# Whole-cell proteome of human MOLM-14 acute myeloid leukemia cells after crenolanib, HPI-1 or combined treatment [1-138 of 277]

MOLM-14 is a human acute myeloid leukemia cell line that carries an internal tandem duplication in FLT3, which makes the receptor kinase constantly active and drives proliferation. Crenolanib is an FLT3 tyrosine kinase inhibitor. HPI-1 blocks Hedgehog signalling downstream of Smoothened by inhibiting the GLI transcription factors, although the study detected neither GLI1 nor GLI2 in these cells. The cells were treated for 48 h with vehicle (0.1% DMSO), crenolanib or HPI-1 each at a high and a low dose, or a combination of the two, and whole-cell proteomes were compared.

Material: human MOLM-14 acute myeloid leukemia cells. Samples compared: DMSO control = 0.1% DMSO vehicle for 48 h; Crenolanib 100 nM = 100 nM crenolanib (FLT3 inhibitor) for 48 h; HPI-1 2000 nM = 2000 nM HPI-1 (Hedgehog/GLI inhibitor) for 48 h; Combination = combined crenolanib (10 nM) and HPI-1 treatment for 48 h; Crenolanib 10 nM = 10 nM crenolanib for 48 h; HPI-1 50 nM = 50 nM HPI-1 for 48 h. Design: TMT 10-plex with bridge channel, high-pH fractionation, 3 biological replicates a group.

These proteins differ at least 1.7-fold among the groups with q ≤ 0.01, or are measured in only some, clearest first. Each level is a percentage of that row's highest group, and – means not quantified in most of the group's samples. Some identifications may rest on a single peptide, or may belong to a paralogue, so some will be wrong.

- TK1, Thymidine kinase, cytosolic — DMSO control = 86, Crenolanib 100 nM = 54, HPI-1 2000 nM = 100, Combination = 22, Crenolanib 10 nM = 27, HPI-1 50 nM = 95
- PCLAF, PCNA-associated factor — DMSO control = 89, Crenolanib 100 nM = 30, HPI-1 2000 nM = 100, Combination = 19, Crenolanib 10 nM = 22, HPI-1 50 nM = 85
- CKS1B, Cyclin-dependent kinases regulatory subunit 1 — DMSO control = 100, Crenolanib 100 nM = 19, HPI-1 2000 nM = 81, Combination = 31, Crenolanib 10 nM = 39, HPI-1 50 nM = 86
- TYMS, Thymidylate synthase — DMSO control = 95, Crenolanib 100 nM = 37, HPI-1 2000 nM = 78, Combination = 25, Crenolanib 10 nM = 28, HPI-1 50 nM = 100
- ORC6, Origin recognition complex subunit 6 — DMSO control = 78, Crenolanib 100 nM = 51, HPI-1 2000 nM = 72, Combination = 23, Crenolanib 10 nM = 25, HPI-1 50 nM = 100
- SCD, Stearoyl-CoA desaturase — DMSO control = 100, Crenolanib 100 nM = 26, HPI-1 2000 nM = 73, Combination = 26, Crenolanib 10 nM = 25, HPI-1 50 nM = 86
- SLC7A1, High affinity cationic amino acid transporter 1 — DMSO control = 100, Crenolanib 100 nM = 23, HPI-1 2000 nM = 46, Combination = 25, Crenolanib 10 nM = 27, HPI-1 50 nM = 73
- RRM2, Ribonucleoside-diphosphate reductase subunit M2 — DMSO control = 84, Crenolanib 100 nM = 44, HPI-1 2000 nM = 100, Combination = 30, Crenolanib 10 nM = 34, HPI-1 50 nM = 92
- SLC43A3, Equilibrative nucleobase transporter 1 — DMSO control = 100, Crenolanib 100 nM = 27, HPI-1 2000 nM = 65, Combination = 40, Crenolanib 10 nM = 40, HPI-1 50 nM = 95
- FADS2, Acyl-CoA 6-desaturase — DMSO control = 100, Crenolanib 100 nM = 38, HPI-1 2000 nM = 74, Combination = 29, Crenolanib 10 nM = 30, HPI-1 50 nM = 92
- MKI67, Proliferation marker protein Ki-67 — DMSO control = 99, Crenolanib 100 nM = 47, HPI-1 2000 nM = 80, Combination = 37, Crenolanib 10 nM = 37, HPI-1 50 nM = 100
- YIPF3, Protein YIPF3 — DMSO control = 100, Crenolanib 100 nM = 19, HPI-1 2000 nM = 92, Combination = 49, Crenolanib 10 nM = 60, HPI-1 50 nM = 60
- SHCBP1, SHC SH2 domain-binding protein 1 — DMSO control = 96, Crenolanib 100 nM = 55, HPI-1 2000 nM = 91, Combination = 23, Crenolanib 10 nM = 31, HPI-1 50 nM = 100
- ITPK1, Inositol-tetrakisphosphate 1-kinase — DMSO control = 87, Crenolanib 100 nM = 28, HPI-1 2000 nM = 100, Combination = 61, Crenolanib 10 nM = 63, HPI-1 50 nM = 76
- ASF1B, Histone chaperone ASF1B — DMSO control = 97, Crenolanib 100 nM = 43, HPI-1 2000 nM = 88, Combination = 24, Crenolanib 10 nM = 29, HPI-1 50 nM = 100
- NUCKS1, Nuclear ubiquitous casein and cyclin-dependent kinase substrate 1 — DMSO control = 35, Crenolanib 100 nM = 100, HPI-1 2000 nM = 33, Combination = 67, Crenolanib 10 nM = 54, HPI-1 50 nM = 34
- HMGCS1, Hydroxymethylglutaryl-CoA synthase, cytoplasmic — DMSO control = 100, Crenolanib 100 nM = 37, HPI-1 2000 nM = 68, Combination = 39, Crenolanib 10 nM = 38, HPI-1 50 nM = 77
- TPX2, Targeting protein for Xklp2 — DMSO control = 92, Crenolanib 100 nM = 30, HPI-1 2000 nM = 75, Combination = 28, Crenolanib 10 nM = 34, HPI-1 50 nM = 100
- KIF11, Kinesin-like protein KIF11 — DMSO control = 90, Crenolanib 100 nM = 45, HPI-1 2000 nM = 83, Combination = 37, Crenolanib 10 nM = 39, HPI-1 50 nM = 100
- SLC38A2, Sodium-coupled neutral amino acid symporter 2 — DMSO control = 83, Crenolanib 100 nM = 32, HPI-1 2000 nM = 55, Combination = 27, Crenolanib 10 nM = 27, HPI-1 50 nM = 100
- CHEK1, Serine/threonine-protein kinase Chk1 — DMSO control = 80, Crenolanib 100 nM = 45, HPI-1 2000 nM = 72, Combination = 30, Crenolanib 10 nM = 31, HPI-1 50 nM = 100
- LRRC58, Leucine-rich repeat-containing protein 58 — DMSO control = 37, Crenolanib 100 nM = 58, HPI-1 2000 nM = 100, Combination = 67, Crenolanib 10 nM = 68, HPI-1 50 nM = 31
- KPNA2, Importin subunit alpha-1 — DMSO control = 97, Crenolanib 100 nM = 42, HPI-1 2000 nM = 94, Combination = 40, Crenolanib 10 nM = 39, HPI-1 50 nM = 100
- HIRIP3, HIRA-interacting protein 3 — DMSO control = 39, Crenolanib 100 nM = 100, HPI-1 2000 nM = 35, Combination = 38, Crenolanib 10 nM = 38, HPI-1 50 nM = 62
- RFLNB, Refilin-B — DMSO control = 93, Crenolanib 100 nM = 32, HPI-1 2000 nM = 100, Combination = 55, Crenolanib 10 nM = 62, HPI-1 50 nM = 86
- HELLS, Lymphoid-specific helicase — DMSO control = 100, Crenolanib 100 nM = 44, HPI-1 2000 nM = 80, Combination = 39, Crenolanib 10 nM = 37, HPI-1 50 nM = 78
- TOP2A, DNA topoisomerase 2-alpha — DMSO control = 97, Crenolanib 100 nM = 54, HPI-1 2000 nM = 79, Combination = 42, Crenolanib 10 nM = 43, HPI-1 50 nM = 100
- DHFR, Dihydrofolate reductase — DMSO control = 100, Crenolanib 100 nM = 53, HPI-1 2000 nM = 79, Combination = 38, Crenolanib 10 nM = 34, HPI-1 50 nM = 97
- GMNN, Geminin — DMSO control = 100, Crenolanib 100 nM = 37, HPI-1 2000 nM = 86, Combination = 33, Crenolanib 10 nM = 38, HPI-1 50 nM = 95
- RRM1, Ribonucleoside-diphosphate reductase large subunit — DMSO control = 98, Crenolanib 100 nM = 54, HPI-1 2000 nM = 70, Combination = 42, Crenolanib 10 nM = 46, HPI-1 50 nM = 100
- SNAP29, Synaptosomal-associated protein 29 — DMSO control = 93, Crenolanib 100 nM = 35, HPI-1 2000 nM = 97, Combination = 67, Crenolanib 10 nM = 77, HPI-1 50 nM = 100
- PBK, Lymphokine-activated killer T-cell-originated protein kinase — DMSO control = 99, Crenolanib 100 nM = 56, HPI-1 2000 nM = 69, Combination = 42, Crenolanib 10 nM = 42, HPI-1 50 nM = 100
- H1-0, Histone H1.0 — DMSO control = 41, Crenolanib 100 nM = 100, HPI-1 2000 nM = 52, Combination = 93, Crenolanib 10 nM = 77, HPI-1 50 nM = 45
- MSMO1, Methylsterol monooxygenase 1 — DMSO control = 100, Crenolanib 100 nM = 33, HPI-1 2000 nM = 76, Combination = 33, Crenolanib 10 nM = 33, HPI-1 50 nM = 75
- TMEM154, Transmembrane protein 154 — DMSO control = 83, Crenolanib 100 nM = 38, HPI-1 2000 nM = 100, Combination = 61, Crenolanib 10 nM = 69, HPI-1 50 nM = 87
- TFRC, Transferrin receptor protein 1 — DMSO control = 100, Crenolanib 100 nM = 49, HPI-1 2000 nM = 80, Combination = 45, Crenolanib 10 nM = 44, HPI-1 50 nM = 97
- HMMR, Hyaluronan mediated motility receptor — DMSO control = 91, Crenolanib 100 nM = 49, HPI-1 2000 nM = 80, Combination = 33, Crenolanib 10 nM = 40, HPI-1 50 nM = 100
- DBN1, Drebrin — DMSO control = 100, Crenolanib 100 nM = 29, HPI-1 2000 nM = 95, Combination = 83, Crenolanib 10 nM = 79, HPI-1 50 nM = 81
- RIF1, Telomere-associated protein RIF1 — DMSO control = 100, Crenolanib 100 nM = 45, HPI-1 2000 nM = 77, Combination = 50, Crenolanib 10 nM = 51, HPI-1 50 nM = 98
- ASNS, Asparagine synthetase [glutamine-hydrolyzing] — DMSO control = 100, Crenolanib 100 nM = 54, HPI-1 2000 nM = 59, Combination = 43, Crenolanib 10 nM = 41, HPI-1 50 nM = 95
- KIF20B, Kinesin-like protein KIF20B — DMSO control = 95, Crenolanib 100 nM = 40, HPI-1 2000 nM = 100, Combination = 60, Crenolanib 10 nM = 62, HPI-1 50 nM = 89
- SLC38A1, Sodium-coupled neutral amino acid symporter 1 — DMSO control = 100, Crenolanib 100 nM = 48, HPI-1 2000 nM = 65, Combination = 39, Crenolanib 10 nM = 45, HPI-1 50 nM = 84
- FADS1, Acyl-CoA (8-3)-desaturase — DMSO control = 93, Crenolanib 100 nM = 45, HPI-1 2000 nM = 80, Combination = 44, Crenolanib 10 nM = 38, HPI-1 50 nM = 100
- OAT, Ornithine aminotransferase, mitochondrial — DMSO control = 88, Crenolanib 100 nM = 35, HPI-1 2000 nM = 100, Combination = 47, Crenolanib 10 nM = 57, HPI-1 50 nM = 81
- JPT1, Jupiter microtubule associated homolog 1 — DMSO control = 91, Crenolanib 100 nM = 43, HPI-1 2000 nM = 100, Combination = 52, Crenolanib 10 nM = 59, HPI-1 50 nM = 90
- PTMA, Prothymosin alpha — DMSO control = 77, Crenolanib 100 nM = 33, HPI-1 2000 nM = 100, Combination = 69, Crenolanib 10 nM = 71, HPI-1 50 nM = 87
- MFF, Mitochondrial fission factor — DMSO control = 79, Crenolanib 100 nM = 36, HPI-1 2000 nM = 100, Combination = 85, Crenolanib 10 nM = 82, HPI-1 50 nM = 87
- PRKACB, cAMP-dependent protein kinase catalytic subunit beta — DMSO control = 34, Crenolanib 100 nM = 100, HPI-1 2000 nM = 27, Combination = 62, Crenolanib 10 nM = 65, HPI-1 50 nM = 49
- UBE2T, Ubiquitin-conjugating enzyme E2 T — DMSO control = 96, Crenolanib 100 nM = 42, HPI-1 2000 nM = 80, Combination = 50, Crenolanib 10 nM = 51, HPI-1 50 nM = 100
- WT1, Wilms tumor protein — DMSO control = 58, Crenolanib 100 nM = 24, HPI-1 2000 nM = 42, Combination = 35, Crenolanib 10 nM = 40, HPI-1 50 nM = 100
- FAM136A, Protein FAM136A — DMSO control = 100, Crenolanib 100 nM = 45, HPI-1 2000 nM = 81, Combination = 76, Crenolanib 10 nM = 79, HPI-1 50 nM = 88
- PEA15, Astrocytic phosphoprotein PEA-15 — DMSO control = 82, Crenolanib 100 nM = 40, HPI-1 2000 nM = 100, Combination = 61, Crenolanib 10 nM = 64, HPI-1 50 nM = 82
- TOM1, Target of Myb1 membrane trafficking protein — DMSO control = 56, Crenolanib 100 nM = 46, HPI-1 2000 nM = 100, Combination = 73, Crenolanib 10 nM = 73, HPI-1 50 nM = 62
- UHRF1, E3 ubiquitin-protein ligase UHRF1 — DMSO control = 100, Crenolanib 100 nM = 54, HPI-1 2000 nM = 78, Combination = 49, Crenolanib 10 nM = 51, HPI-1 50 nM = 99
- UBE2C, Ubiquitin-conjugating enzyme E2 C — DMSO control = 100, Crenolanib 100 nM = 45, HPI-1 2000 nM = 80, Combination = 39, Crenolanib 10 nM = 46, HPI-1 50 nM = 80
- MBP, Myelin basic protein — DMSO control = 77, Crenolanib 100 nM = 28, HPI-1 2000 nM = 92, Combination = 73, Crenolanib 10 nM = 65, HPI-1 50 nM = 100
- RACGAP1, Rac GTPase-activating protein 1 — DMSO control = 97, Crenolanib 100 nM = 49, HPI-1 2000 nM = 88, Combination = 39, Crenolanib 10 nM = 45, HPI-1 50 nM = 100
- NHSL2, NHS-like protein 2 — DMSO control = 44, Crenolanib 100 nM = 100, HPI-1 2000 nM = 32, Combination = 69, Crenolanib 10 nM = 86, HPI-1 50 nM = 35
- MARCKSL1, MARCKS-related protein — DMSO control = 100, Crenolanib 100 nM = 50, HPI-1 2000 nM = 92, Combination = 42, Crenolanib 10 nM = 42, HPI-1 50 nM = 93
- TMBIM6, Bax inhibitor 1 — DMSO control = 73, Crenolanib 100 nM = 40, HPI-1 2000 nM = 100, Combination = 96, Crenolanib 10 nM = 77, HPI-1 50 nM = 72
- FANCI, Fanconi anemia group I protein — DMSO control = 100, Crenolanib 100 nM = 59, HPI-1 2000 nM = 77, Combination = 52, Crenolanib 10 nM = 49, HPI-1 50 nM = 96
- TTK, Dual specificity protein kinase TTK — DMSO control = 98, Crenolanib 100 nM = 59, HPI-1 2000 nM = 89, Combination = 44, Crenolanib 10 nM = 48, HPI-1 50 nM = 100
- RB1, Retinoblastoma-associated protein — DMSO control = 100, Crenolanib 100 nM = 55, HPI-1 2000 nM = 74, Combination = 50, Crenolanib 10 nM = 52, HPI-1 50 nM = 98
- SLC1A5, Neutral amino acid transporter B(0) — DMSO control = 98, Crenolanib 100 nM = 50, HPI-1 2000 nM = 72, Combination = 48, Crenolanib 10 nM = 48, HPI-1 50 nM = 100
- EIF4H, Eukaryotic translation initiation factor 4H — DMSO control = 100, Crenolanib 100 nM = 45, HPI-1 2000 nM = 96, Combination = 70, Crenolanib 10 nM = 73, HPI-1 50 nM = 99
- BUB1B, Mitotic checkpoint serine/threonine-protein kinase BUB1 beta — DMSO control = 87, Crenolanib 100 nM = 50, HPI-1 2000 nM = 76, Combination = 41, Crenolanib 10 nM = 45, HPI-1 50 nM = 100
- CDC45, Cell division control protein 45 homolog — DMSO control = 79, Crenolanib 100 nM = 57, HPI-1 2000 nM = 67, Combination = 41, Crenolanib 10 nM = 43, HPI-1 50 nM = 100
- SKA3, Spindle and kinetochore-associated protein 3 — DMSO control = 100, Crenolanib 100 nM = 42, HPI-1 2000 nM = 86, Combination = 56, Crenolanib 10 nM = 53, HPI-1 50 nM = 90
- MCRIP2, MAPK regulated corepressor interacting protein 2 — DMSO control = 75, Crenolanib 100 nM = 38, HPI-1 2000 nM = 52, Combination = 57, Crenolanib 10 nM = 57, HPI-1 50 nM = 100
- CKAP2, Cytoskeleton-associated protein 2 — DMSO control = 92, Crenolanib 100 nM = 47, HPI-1 2000 nM = 77, Combination = 46, Crenolanib 10 nM = 51, HPI-1 50 nM = 100
- DUT, Deoxyuridine 5'-triphosphate nucleotidohydrolase, mitochondrial — DMSO control = 100, Crenolanib 100 nM = 68, HPI-1 2000 nM = 76, Combination = 50, Crenolanib 10 nM = 49, HPI-1 50 nM = 98
- EIF1, Eukaryotic translation initiation factor 1 — DMSO control = 100, Crenolanib 100 nM = 49, HPI-1 2000 nM = 95, Combination = 68, Crenolanib 10 nM = 71, HPI-1 50 nM = 97
- CHAF1B, Chromatin assembly factor 1 subunit B — DMSO control = 95, Crenolanib 100 nM = 63, HPI-1 2000 nM = 74, Combination = 49, Crenolanib 10 nM = 43, HPI-1 50 nM = 100
- THEMIS2, Protein THEMIS2 — DMSO control = 39, Crenolanib 100 nM = 100, HPI-1 2000 nM = 86, Combination = 61, Crenolanib 10 nM = 60, HPI-1 50 nM = 64
- SPART, Spartin — DMSO control = 100, Crenolanib 100 nM = 50, HPI-1 2000 nM = 87, Combination = 66, Crenolanib 10 nM = 74, HPI-1 50 nM = 97
- H1-10, Histone H1.10 — DMSO control = 50, Crenolanib 100 nM = 100, HPI-1 2000 nM = 58, Combination = 87, Crenolanib 10 nM = 77, HPI-1 50 nM = 51
- VLDLR, Very low-density lipoprotein receptor — DMSO control = 61, Crenolanib 100 nM = 66, HPI-1 2000 nM = 52, Combination = 25, Crenolanib 10 nM = 38, HPI-1 50 nM = 100
- LTV1, Protein LTV1 homolog — DMSO control = 100, Crenolanib 100 nM = 46, HPI-1 2000 nM = 92, Combination = 74, Crenolanib 10 nM = 74, HPI-1 50 nM = 78
- PALM2AKAP2, PALM2-AKAP2 fusion protein — DMSO control = 86, Crenolanib 100 nM = 44, HPI-1 2000 nM = 85, Combination = 54, Crenolanib 10 nM = 67, HPI-1 50 nM = 100
- CNOT2, CCR4-NOT transcription complex subunit 2 — DMSO control = 92, Crenolanib 100 nM = 49, HPI-1 2000 nM = 91, Combination = 79, Crenolanib 10 nM = 78, HPI-1 50 nM = 100
- CRIPT, Cysteine-rich PDZ-binding protein — DMSO control = 96, Crenolanib 100 nM = 40, HPI-1 2000 nM = 100, Combination = 61, Crenolanib 10 nM = 65, HPI-1 50 nM = 88
- NDC80, Kinetochore protein NDC80 homolog — DMSO control = 99, Crenolanib 100 nM = 58, HPI-1 2000 nM = 82, Combination = 49, Crenolanib 10 nM = 49, HPI-1 50 nM = 100
- KIF15, Kinesin-like protein KIF15 — DMSO control = 91, Crenolanib 100 nM = 56, HPI-1 2000 nM = 79, Combination = 52, Crenolanib 10 nM = 52, HPI-1 50 nM = 100
- CYP51A1, Lanosterol 14-alpha demethylase — DMSO control = 100, Crenolanib 100 nM = 52, HPI-1 2000 nM = 76, Combination = 52, Crenolanib 10 nM = 48, HPI-1 50 nM = 88
- NRGN, Neurogranin — DMSO control = 86, Crenolanib 100 nM = 53, HPI-1 2000 nM = 100, Combination = 41, Crenolanib 10 nM = 83, HPI-1 50 nM = 86
- SCARB1, Scavenger receptor class B member 1 — DMSO control = 82, Crenolanib 100 nM = 38, HPI-1 2000 nM = 66, Combination = 61, Crenolanib 10 nM = 57, HPI-1 50 nM = 100
- SORT1, Sortilin — DMSO control = 76, Crenolanib 100 nM = 51, HPI-1 2000 nM = 100, Combination = 48, Crenolanib 10 nM = 55, HPI-1 50 nM = 77
- SLC29A1, Equilibrative nucleoside transporter 1 — DMSO control = 100, Crenolanib 100 nM = 49, HPI-1 2000 nM = 86, Combination = 45, Crenolanib 10 nM = 50, HPI-1 50 nM = 100
- PCNA, Proliferating cell nuclear antigen — DMSO control = 96, Crenolanib 100 nM = 68, HPI-1 2000 nM = 79, Combination = 54, Crenolanib 10 nM = 54, HPI-1 50 nM = 100
- MTHFD2, Bifunctional methylenetetrahydrofolate dehydrogenase/cyclohydrolase, mitochondrial — DMSO control = 100, Crenolanib 100 nM = 55, HPI-1 2000 nM = 70, Combination = 55, Crenolanib 10 nM = 53, HPI-1 50 nM = 95
- KIF2C, Kinesin-like protein KIF2C — DMSO control = 96, Crenolanib 100 nM = 60, HPI-1 2000 nM = 76, Combination = 51, Crenolanib 10 nM = 55, HPI-1 50 nM = 100
- TMT1A, Thiol S-methyltransferase TMT1A — DMSO control = 56, Crenolanib 100 nM = 96, HPI-1 2000 nM = 65, Combination = 100, Crenolanib 10 nM = 95, HPI-1 50 nM = 51
- PLEKHO2, Pleckstrin homology domain-containing family O member 2 — DMSO control = 59, Crenolanib 100 nM = 45, HPI-1 2000 nM = 100, Combination = 71, Crenolanib 10 nM = 73, HPI-1 50 nM = 69
- FDFT1, Squalene synthase — DMSO control = 99, Crenolanib 100 nM = 61, HPI-1 2000 nM = 85, Combination = 54, Crenolanib 10 nM = 61, HPI-1 50 nM = 100
- CWC25, Pre-mRNA-splicing factor CWC25 homolog — DMSO control = 80, Crenolanib 100 nM = 41, HPI-1 2000 nM = 78, Combination = 78, Crenolanib 10 nM = 91, HPI-1 50 nM = 100
- SPN, Leukosialin — DMSO control = 90, Crenolanib 100 nM = 52, HPI-1 2000 nM = 100, Combination = 73, Crenolanib 10 nM = 78, HPI-1 50 nM = 96
- EIF4G1, Eukaryotic translation initiation factor 4 gamma 1 — DMSO control = 97, Crenolanib 100 nM = 53, HPI-1 2000 nM = 88, Combination = 64, Crenolanib 10 nM = 66, HPI-1 50 nM = 100
- TACC3, Transforming acidic coiled-coil-containing protein 3 — DMSO control = 100, Crenolanib 100 nM = 55, HPI-1 2000 nM = 93, Combination = 54, Crenolanib 10 nM = 57, HPI-1 50 nM = 100
- PLD3, 5'-3' exonuclease PLD3 — DMSO control = 53, Crenolanib 100 nM = 86, HPI-1 2000 nM = 100, Combination = 88, Crenolanib 10 nM = 94, HPI-1 50 nM = 60
- MIS18BP1, Mis18-binding protein 1 — DMSO control = 100, Crenolanib 100 nM = 63, HPI-1 2000 nM = 81, Combination = 45, Crenolanib 10 nM = 51, HPI-1 50 nM = 90
- IQGAP3, Ras GTPase-activating-like protein IQGAP3 — DMSO control = 100, Crenolanib 100 nM = 81, HPI-1 2000 nM = 82, Combination = 49, Crenolanib 10 nM = 52, HPI-1 50 nM = 98
- SIL1, Nucleotide exchange factor SIL1 — DMSO control = 74, Crenolanib 100 nM = 52, HPI-1 2000 nM = 100, Combination = 39, Crenolanib 10 nM = 40, HPI-1 50 nM = 53
- NUFIP2, FMR1-interacting protein NUFIP2 — DMSO control = 95, Crenolanib 100 nM = 49, HPI-1 2000 nM = 82, Combination = 56, Crenolanib 10 nM = 60, HPI-1 50 nM = 100
- GLS, Glutaminase kidney isoform, mitochondrial — DMSO control = 96, Crenolanib 100 nM = 52, HPI-1 2000 nM = 98, Combination = 75, Crenolanib 10 nM = 75, HPI-1 50 nM = 100
- MEF2D, Myocyte-specific enhancer factor 2D — DMSO control = 100, Crenolanib 100 nM = 53, HPI-1 2000 nM = 82, Combination = 63, Crenolanib 10 nM = 67, HPI-1 50 nM = 97
- SATB1, DNA-binding protein SATB1 — DMSO control = 96, Crenolanib 100 nM = 55, HPI-1 2000 nM = 68, Combination = 60, Crenolanib 10 nM = 64, HPI-1 50 nM = 100
- SIAE, Sialate O-acetylesterase — DMSO control = 48, Crenolanib 100 nM = 88, HPI-1 2000 nM = 75, Combination = 100, Crenolanib 10 nM = 97, HPI-1 50 nM = 73
- EVI2B, Protein EVI2B — DMSO control = 80, Crenolanib 100 nM = 47, HPI-1 2000 nM = 100, Combination = 72, Crenolanib 10 nM = 78, HPI-1 50 nM = 80
- UBE2S, Ubiquitin-conjugating enzyme E2 S — DMSO control = 86, Crenolanib 100 nM = 47, HPI-1 2000 nM = 82, Combination = 51, Crenolanib 10 nM = 69, HPI-1 50 nM = 100
- WDR44, WD repeat-containing protein 44 — DMSO control = 84, Crenolanib 100 nM = 51, HPI-1 2000 nM = 100, Combination = 73, Crenolanib 10 nM = 77, HPI-1 50 nM = 82
- CAPRIN1, Caprin-1 — DMSO control = 100, Crenolanib 100 nM = 56, HPI-1 2000 nM = 91, Combination = 57, Crenolanib 10 nM = 62, HPI-1 50 nM = 99
- SNAP23, Synaptosomal-associated protein 23 — DMSO control = 86, Crenolanib 100 nM = 50, HPI-1 2000 nM = 100, Combination = 72, Crenolanib 10 nM = 73, HPI-1 50 nM = 80
- ENSA, Alpha-endosulfine — DMSO control = 97, Crenolanib 100 nM = 54, HPI-1 2000 nM = 100, Combination = 74, Crenolanib 10 nM = 73, HPI-1 50 nM = 91
- CYBA, Cytochrome b-245 light chain — DMSO control = 91, Crenolanib 100 nM = 49, HPI-1 2000 nM = 100, Combination = 57, Crenolanib 10 nM = 67, HPI-1 50 nM = 84
- DHPS, Deoxyhypusine synthase — DMSO control = 92, Crenolanib 100 nM = 50, HPI-1 2000 nM = 70, Combination = 52, Crenolanib 10 nM = 56, HPI-1 50 nM = 100
- FBXL17, F-box/LRR-repeat protein 17 — DMSO control = 61, Crenolanib 100 nM = 84, HPI-1 2000 nM = 100, Combination = 39, Crenolanib 10 nM = 40, HPI-1 50 nM = 42
- CD37, Leukocyte antigen CD37 — DMSO control = 100, Crenolanib 100 nM = 48, HPI-1 2000 nM = 77, Combination = 68, Crenolanib 10 nM = 76, HPI-1 50 nM = 80
- FTSJ1, tRNA (cytidine(32)/guanosine(34)-2'-O)-methyltransferase — DMSO control = 100, Crenolanib 100 nM = 48, HPI-1 2000 nM = 87, Combination = 77, Crenolanib 10 nM = 73, HPI-1 50 nM = 85
- MKLN1, Muskelin — DMSO control = 100, Crenolanib 100 nM = 51, HPI-1 2000 nM = 88, Combination = 49, Crenolanib 10 nM = 52, HPI-1 50 nM = 77
- H1-5, Histone H1.5 — DMSO control = 61, Crenolanib 100 nM = 100, HPI-1 2000 nM = 55, Combination = 86, Crenolanib 10 nM = 74, HPI-1 50 nM = 60
- CHST11, Carbohydrate sulfotransferase 11 — DMSO control = 100, Crenolanib 100 nM = 48, HPI-1 2000 nM = 89, Combination = 71, Crenolanib 10 nM = 74, HPI-1 50 nM = 84
- WDHD1, WD repeat and HMG-box DNA-binding protein 1 — DMSO control = 98, Crenolanib 100 nM = 60, HPI-1 2000 nM = 73, Combination = 56, Crenolanib 10 nM = 59, HPI-1 50 nM = 100
- CEP55, Centrosomal protein of 55 kDa — DMSO control = 100, Crenolanib 100 nM = 66, HPI-1 2000 nM = 99, Combination = 57, Crenolanib 10 nM = 61, HPI-1 50 nM = 97
- IREB2, Iron-responsive element-binding protein 2 — DMSO control = 100, Crenolanib 100 nM = 49, HPI-1 2000 nM = 88, Combination = 65, Crenolanib 10 nM = 75, HPI-1 50 nM = 88
- CDKN1B, Cyclin-dependent kinase inhibitor 1B — DMSO control = 47, Crenolanib 100 nM = 91, HPI-1 2000 nM = 67, Combination = 89, Crenolanib 10 nM = 100, HPI-1 50 nM = 44
- SPAG7, Sperm-associated antigen 7 — DMSO control = 100, Crenolanib 100 nM = 53, HPI-1 2000 nM = 97, Combination = 72, Crenolanib 10 nM = 75, HPI-1 50 nM = 95
- ESF1, ESF1 homolog — DMSO control = 100, Crenolanib 100 nM = 51, HPI-1 2000 nM = 79, Combination = 61, Crenolanib 10 nM = 67, HPI-1 50 nM = 93
- ACP3, Prostatic acid phosphatase — DMSO control = 52, Crenolanib 100 nM = 100, HPI-1 2000 nM = 52, Combination = 85, Crenolanib 10 nM = 89, HPI-1 50 nM = 51
- UCK2, Uridine-cytidine kinase 2 — DMSO control = 100, Crenolanib 100 nM = 50, HPI-1 2000 nM = 82, Combination = 58, Crenolanib 10 nM = 62, HPI-1 50 nM = 88
- ATXN2L, Ataxin-2-like protein — DMSO control = 96, Crenolanib 100 nM = 55, HPI-1 2000 nM = 83, Combination = 68, Crenolanib 10 nM = 71, HPI-1 50 nM = 100
- TMSB4X, Thymosin beta-4 — DMSO control = 59, Crenolanib 100 nM = 28, HPI-1 2000 nM = 100, Combination = 41, Crenolanib 10 nM = 74, HPI-1 50 nM = 60
- GPATCH4, G patch domain-containing protein 4 — DMSO control = 100, Crenolanib 100 nM = 42, HPI-1 2000 nM = 67, Combination = 60, Crenolanib 10 nM = 60, HPI-1 50 nM = 97
- RPL22L1, Ribosomal protein eL22-like — DMSO control = 99, Crenolanib 100 nM = 53, HPI-1 2000 nM = 80, Combination = 52, Crenolanib 10 nM = 55, HPI-1 50 nM = 100
- JUND, Transcription factor JunD — DMSO control = 100, Crenolanib 100 nM = 59, HPI-1 2000 nM = 91, Combination = 50, Crenolanib 10 nM = 61, HPI-1 50 nM = 89
- CLUH, Clustered mitochondria protein homolog — DMSO control = 100, Crenolanib 100 nM = 58, HPI-1 2000 nM = 78, Combination = 58, Crenolanib 10 nM = 62, HPI-1 50 nM = 100
- H1-4, Histone H1.4 — DMSO control = 61, Crenolanib 100 nM = 100, HPI-1 2000 nM = 56, Combination = 87, Crenolanib 10 nM = 74, HPI-1 50 nM = 61
- FTH1, Ferritin heavy chain — DMSO control = 49, Crenolanib 100 nM = 100, HPI-1 2000 nM = 52, Combination = 67, Crenolanib 10 nM = 78, HPI-1 50 nM = 52
- OBI1, ORC ubiquitin ligase 1 — DMSO control = 100, Crenolanib 100 nM = 43, HPI-1 2000 nM = 98, Combination = 74, Crenolanib 10 nM = 69, HPI-1 50 nM = 89

Proteins of DNA replication and the cell cycle are lower with crenolanib at both doses and with the combination than in the control or either HPI-1 group; these include thymidine kinase, thymidylate synthase, RRM2, Ki-67 and TOP2A. This fits an arrest of proliferation after FLT3 inhibition. Lipid synthesis enzymes (SCD, FADS2, HMGCS1) follow the same pattern, and the groups were measured in two TMT sets joined through a shared reference channel.